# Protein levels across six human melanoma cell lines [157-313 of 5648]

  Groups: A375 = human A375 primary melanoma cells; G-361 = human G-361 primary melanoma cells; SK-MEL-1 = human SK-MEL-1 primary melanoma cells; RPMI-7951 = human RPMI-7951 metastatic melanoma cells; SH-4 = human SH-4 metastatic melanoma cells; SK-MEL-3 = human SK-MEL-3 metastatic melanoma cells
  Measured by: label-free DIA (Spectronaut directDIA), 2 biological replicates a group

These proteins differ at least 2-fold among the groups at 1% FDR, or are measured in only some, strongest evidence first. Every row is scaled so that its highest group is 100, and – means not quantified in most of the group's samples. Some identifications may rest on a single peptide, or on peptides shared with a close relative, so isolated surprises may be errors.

Gene name	Accession	Protein	A375	G-361	SK-MEL-1	RPMI-7951	SH-4	SK-MEL-3
CKMT1A	P12532	Creatine kinase U-type, mitochondrial	2	100	2	1	3	12
APOL2	Q9BQE5	Apolipoprotein L2	4	94	21	35	10	100
LRP1B	Q9NZR2	Low-density lipoprotein receptor-related protein 1B	44	17	3	100	19	29
FHL2	Q14192	Four and a half LIM domains protein 2	22	38	25	100	8	2
CTSB	P07858	Cathepsin B	4	6	100	21	18	8
ZEB1	P37275	Zinc finger E-box-binding homeobox 1	38	1	10	100	12	<1
TIGAR	Q9NQ88	Fructose-2,6-bisphosphatase TIGAR	12	23	100	5	17	62
HMGCS1	Q01581	Hydroxymethylglutaryl-CoA synthase, cytoplasmic	5	26	52	17	85	100
PIP4K2C	Q8TBX8	Phosphatidylinositol 5-phosphate 4-kinase type-2 gamma	8	13	100	4	11	10
ISYNA1	Q9NPH2	Inositol-3-phosphate synthase 1	6	12	100	5	8	5
TRPM4	Q8TD43	Transient receptor potential cation channel subfamily M member 4	30	43	2	100	30	5
PLSCR1	O15162	Phospholipid scramblase 1	3	64	7	11	10	100
TIAM2	Q8IVF5	Rho guanine nucleotide exchange factor TIAM2	3	<1	77	18	100	60
LCP1	P13796	Plastin-2	1	8	100	57	11	4
PTER	Q96BW5	N-acetyltaurine hydrolase	51	19	84	100	4	48
SNAP25	P60880	Synaptosomal-associated protein 25	2	60	–	100	–	77
APOD	P05090	Apolipoprotein D	1	100	9	1	–	4
SLC1A5	Q15758	Neutral amino acid transporter B(0)	9	4	100	26	10	4
PROS1	P07225	Vitamin K-dependent protein S	3	86	8	10	100	51
CRABP2	P29373	Cellular retinoic acid-binding protein 2	2	1	1	100	<1	2
PSAT1	Q9Y617	Phosphoserine aminotransferase	80	100	28	78	4	56
MICAL1	Q8TDZ2	[F-actin]-monooxygenase MICAL1	6	100	8	16	2	40
TUBB4A	P04350	Tubulin beta-4A chain	10	43	61	3	100	24
WARS1	P23381	Tryptophan--tRNA ligase, cytoplasmic	31	15	3	16	16	100
CES2	O00748	Cocaine esterase	22	10	12	100	3	36
GNG12	Q9UBI6	Guanine nucleotide-binding protein G(I)/G(S)/G(O) subunit gamma-12	83	100	3	93	89	82
SLC7A8	Q9UHI5	Large neutral amino acids transporter small subunit 2	<1	2	31	<1	100	<1
FNDC10	F2Z333	Fibronectin type III domain-containing protein 10	1	13	–	2	1	100
SIRPA	P78324	Tyrosine-protein phosphatase non-receptor type substrate 1	2	26	8	3	32	100
S100A13	Q99584	Protein S100-A13	100	36	4	39	50	3
CASP1	P29466	Caspase-1	3	29	10	19	2	100
MYLK	Q15746	Myosin light chain kinase, smooth muscle	3	5	7	100	8	9
NEU1	Q99519	Sialidase-1	6	25	33	22	100	67
PAPSS2	O95340	Bifunctional 3'-phosphoadenosine 5'-phosphosulfate synthase 2	25	9	5	100	5	10
CTAG1A	P78358	Cancer/testis antigen 1	100	15	10	<1	<1	–
AMACR	Q9UHK6	Alpha-methylacyl-CoA racemase	100	11	17	4	16	20
P4HA2	O15460	Prolyl 4-hydroxylase subunit alpha-2	7	10	5	100	20	10
SDCBP	O00560	Syntenin-1	4	43	70	7	100	82
ABCA1	O95477	Phospholipid-transporting ATPase ABCA1	31	100	2	43	14	<1
ATP1B1	P05026	Sodium/potassium-transporting ATPase subunit beta-1	37	5	100	30	5	3
DCLK1	O15075	Serine/threonine-protein kinase DCLK1	6	100	22	9	4	79
GPCPD1	Q9NPB8	Glycerophosphocholine phosphodiesterase GPCPD1	15	5	24	37	100	39
DCT	P40126	L-dopachrome tautomerase	–	10	–	–	<1	100
SEPTIN3	Q9UH03	Neuronal-specific septin-3	20	74	100	4	5	26
PLTP	P55058	Phospholipid transfer protein	6	14	3	8	13	100
PRKAR1A	P10644	cAMP-dependent protein kinase type I-alpha regulatory subunit	27	73	84	37	100	5
CD82	P27701	CD82 antigen	4	27	83	100	11	31
PRNP	P04156	Major prion protein	17	5	4	100	16	66
TDRD7	Q8NHU6	Tudor domain-containing protein 7	6	100	18	10	38	49
MEX3A	A1L020	RNA-binding protein MEX3A	100	34	1	31	58	25
TTYH3	Q9C0H2	Protein tweety homolog 3	4	100	10	4	6	26
NBL1	P41271	Neuroblastoma suppressor of tumorigenicity 1	3	61	100	55	96	34
ALDH1B1	P30837	Aldehyde dehydrogenase X, mitochondrial	24	37	4	22	100	18
CYFIP2	Q96F07	Cytoplasmic FMR1-interacting protein 2	20	42	100	3	44	16
MRC2	Q9UBG0	C-type mannose receptor 2	20	5	2	100	1	1
IRS1	P35568	Insulin receptor substrate 1	3	17	65	100	76	17
INF2	Q27J81	Inverted formin-2	69	62	5	100	74	54
MAGEC1	O60732	Melanoma-associated antigen C1	2	100	3	3	1	<1
PDLIM4	P50479	PDZ and LIM domain protein 4	100	<1	69	1	8	30
SACS	Q9NZJ4	Sacsin	100	22	33	60	28	4
MID1	O15344	E3 ubiquitin-protein ligase Midline-1	43	31	100	38	2	–
CNN2	Q99439	Calponin-2	11	23	9	100	23	3
NKIRAS1	Q9NYS0	NF-kappa-B inhibitor-interacting Ras-like protein 1	36	34	85	2	100	63
PAGE2B/PAGE2	Q5JRK9	Putative G antigen family E member 3	100	<1	4	2	1	3
TPBG	Q13641	Trophoblast glycoprotein	22	7	2	100	5	36
SLC16A3	O15427	Monocarboxylate transporter 4	3	2	10	100	3	4
ETHE1	O95571	Persulfide dioxygenase ETHE1, mitochondrial	63	14	21	100	20	6
PRDX1	Q06830	Peroxiredoxin-1	97	71	100	63	76	6
CYBRD1	Q53TN4	Plasma membrane ascorbate-dependent reductase CYBRD1	12	53	13	100	4	6
STEAP3	Q658P3	Metalloreductase STEAP3	16	35	2	100	36	33
NNMT	P40261	Nicotinamide N-methyltransferase	64	8	2	100	<1	61
HPSE	Q9Y251	Heparanase	18	71	99	14	2	100
RPP25	Q9BUL9	Ribonuclease P protein subunit p25	57	100	3	34	48	84
SLC26A2	P50443	Sulfate transporter	100	20	5	3	12	15
ANXA5	P08758	Annexin A5	43	79	44	40	100	7
MAP1B	P46821	Microtubule-associated protein 1B	41	25	100	58	4	13
IRS2	Q9Y4H2	Insulin receptor substrate 2	100	36	30	5	14	91
NEDD4L	Q96PU5	E3 ubiquitin-protein ligase NEDD4-like	11	100	27	7	34	31
GNAS	P63092	Guanine nucleotide-binding protein G(s) subunit alpha isoforms short	100	18	6	47	46	51
P4HA1	P13674	Prolyl 4-hydroxylase subunit alpha-1	13	15	6	100	13	32
SERPINB1	P30740	Leukocyte elastase inhibitor	23	19	100	10	29	3
CADM4	Q8NFZ8	Cell adhesion molecule 4	91	9	80	100	28	2
ABAT	P80404	4-aminobutyrate aminotransferase, mitochondrial	100	88	8	70	12	4
ITM2C	Q9NQX7	Integral membrane protein 2C	6	47	28	17	39	100
FSD1	Q9BTV5	Fibronectin type III and SPRY domain-containing protein 1	100	57	–	30	4	21
LRATD2	Q96KN1	Protein LRATD2	100	8	96	4	47	37
ACP5	P13686	Tartrate-resistant acid phosphatase type 5	4	28	51	4	54	100
ITGB3	P05106	Integrin beta-3	32	3	36	17	100	4
FSTL1	Q12841	Follistatin-related protein 1	3	45	8	100	55	35
RND3	P61587	Rho-related GTP-binding protein RhoE	27	26	40	100	4	84
TNFRSF14	Q92956	Tumor necrosis factor receptor superfamily member 14	3	40	66	4	24	100
NSG1	P42857	Neuronal vesicle trafficking-associated protein 1	3	4	100	<1	5	4
C4BPA	P04003	C4b-binding protein alpha chain	24	44	100	40	6	79
FLNA	P21333	Filamin-A	36	53	10	100	7	73
PLOD1	Q02809	Procollagen-lysine,2-oxoglutarate 5-dioxygenase 1	30	32	5	100	26	38
AKR1C3	P42330	Aldo-keto reductase family 1 member C3	31	5	3	100	4	14
VWA5A	O00534	von Willebrand factor A domain-containing protein 5A	100	17	52	2	13	32
SLC6A15	Q9H2J7	Sodium-dependent neutral amino acid transporter B(0)AT2	57	100	19	3	22	80
LGMN	Q99538	Legumain	24	27	5	63	100	47
WIPF3	A6NGB9	WAS/WASL-interacting protein family member 3	2	100	11	–	45	–
BASP1	P80723	Brain acid soluble protein 1	<1	5	<1	100	8	11
NES	P48681	Nestin	100	7	39	80	82	8
LOXL4	Q96JB6	Lysyl oxidase homolog 4	51	<1	3	2	100	2
MCAM	P43121	Cell surface glycoprotein MUC18	25	20	9	6	100	19
ALDH1A2	O94788	Retinal dehydrogenase 2	100	69	51	3	23	–
NRP2	O60462	Neuropilin-2	5	10	8	4	15	100
TFRC	P02786	Transferrin receptor protein 1	9	6	100	27	29	33
ALDH5A1	P51649	Succinate-semialdehyde dehydrogenase, mitochondrial	50	14	100	5	89	4
LAMA4	Q16363	Laminin subunit alpha-4	100	13	3	75	7	88
MLLT11	Q13015	Protein AF1q	100	3	31	37	18	74
DPYD	Q12882	Dihydropyrimidine dehydrogenase [NADP(+)]	100	<1	2	46	<1	3
GPRC5B	Q9NZH0	G-protein coupled receptor family C group 5 member B	4	17	100	–	56	4
ISG20	Q96AZ6	Interferon-stimulated gene 20 kDa protein	100	15	2	9	3	31
CEND1	Q8N111	Cell cycle exit and neuronal differentiation protein 1	8	72	1	2	100	–
LIMD1	Q9UGP4	LIM domain-containing protein 1	18	36	84	100	6	35
SQLE	Q14534	Squalene monooxygenase	3	12	68	48	100	47
RNF149	Q8NC42	E3 ubiquitin-protein ligase RNF149	4	62	39	11	19	100
PLAUR	Q03405	Urokinase plasminogen activator surface receptor	20	8	9	100	3	13
TMEM59	Q9BXS4	Transmembrane protein 59	5	36	35	8	7	100
ANKH	Q9HCJ1	Mineralization regulator ANKH	47	13	100	18	11	3
ITGA1	P56199	Integrin alpha-1	18	8	10	100	12	4
CDK4	P11802	Cyclin-dependent kinase 4	10	15	100	7	9	11
RAB27A	P51159	Ras-related protein Rab-27A	2	71	100	11	28	42
CDK2	P24941	Cyclin-dependent kinase 2	10	100	10	7	51	64
SORT1	Q99523	Sortilin	5	17	42	18	100	77
FOSL2	P15408	Fos-related antigen 2	12	76	10	100	4	11
PDLIM1	O00151	PDZ and LIM domain protein 1	26	6	13	100	2	61
CD109	Q6YHK3	CD109 antigen	27	8	100	42	7	4
TFAP2A	P05549	Transcription factor AP-2-alpha	4	100	52	35	28	74
WIPF2	Q8TF74	WAS/WASL-interacting protein family member 2	29	100	66	5	33	17
PLCG2	P16885	1-phosphatidylinositol 4,5-bisphosphate phosphodiesterase gamma-2	23	100	56	4	66	24
BACE2	Q9Y5Z0	Beta-secretase 2	4	31	32	5	21	100
TIMP3	P35625	Metalloproteinase inhibitor 3	14	13	5	54	8	100
NHERF2	Q15599	Na(+)/H(+) exchange regulatory cofactor NHE-RF2	100	28	5	83	32	26
DDB2	Q92466	DNA damage-binding protein 2	14	32	21	8	5	100
IFITM3	Q01628	Interferon-induced transmembrane protein 3	17	2	21	67	9	100
ITGA10	O75578	Integrin alpha-10	2	100	4	2	15	2
ETV5	P41161	ETS translocation variant 5	26	21	100	21	45	5
IGFBP7	Q16270	Insulin-like growth factor-binding protein 7	6	72	13	100	4	–
PEG10	Q86TG7	Retrotransposon-derived protein PEG10	–	6	11	12	100	26
TMEM119	Q4V9L6	Transmembrane protein 119	1	2	2	100	1	3
EBF3	Q9H4W6	Transcription factor COE3	100	36	3	9	21	4
TGFBI	Q15582	Transforming growth factor-beta-induced protein ig-h3	3	6	16	100	13	21
ATOX1	O00244	Copper transport protein ATOX1	26	94	75	6	52	100
EFNB1	P98172	Ephrin-B1	3	7	100	51	14	14
APOLD1	Q96LR9	Apolipoprotein L domain-containing protein 1	–	44	8	–	4	100
TBC1D7	Q9P0N9	TBC1 domain family member 7	8	32	40	7	100	55
PRKAR1B	P31321	cAMP-dependent protein kinase type I-beta regulatory subunit	5	18	2	7	8	100
LXN	Q9BS40	Latexin	14	100	38	4	44	21
CBS	P35520	Cystathionine beta-synthase	44	73	4	100	36	33
QDPR	P09417	Dihydropteridine reductase	36	13	100	5	36	18
LAMA5	O15230	Laminin subunit alpha-5	9	2	6	100	8	11
FKBP14	Q9NWM8	Peptidyl-prolyl cis-trans isomerase FKBP14	17	82	5	49	7	100
ECHDC3	Q96DC8	Enoyl-CoA hydratase domain-containing protein 3, mitochondrial	1	54	88	41	100	24
DSTYK	Q6XUX3	Dual serine/threonine and tyrosine protein kinase	6	14	100	6	26	26
GM2A	P17900	Ganglioside GM2 activator	6	68	100	12	58	83
TPPP	O94811	Tubulin polymerization-promoting protein	–	100	40	5	11	24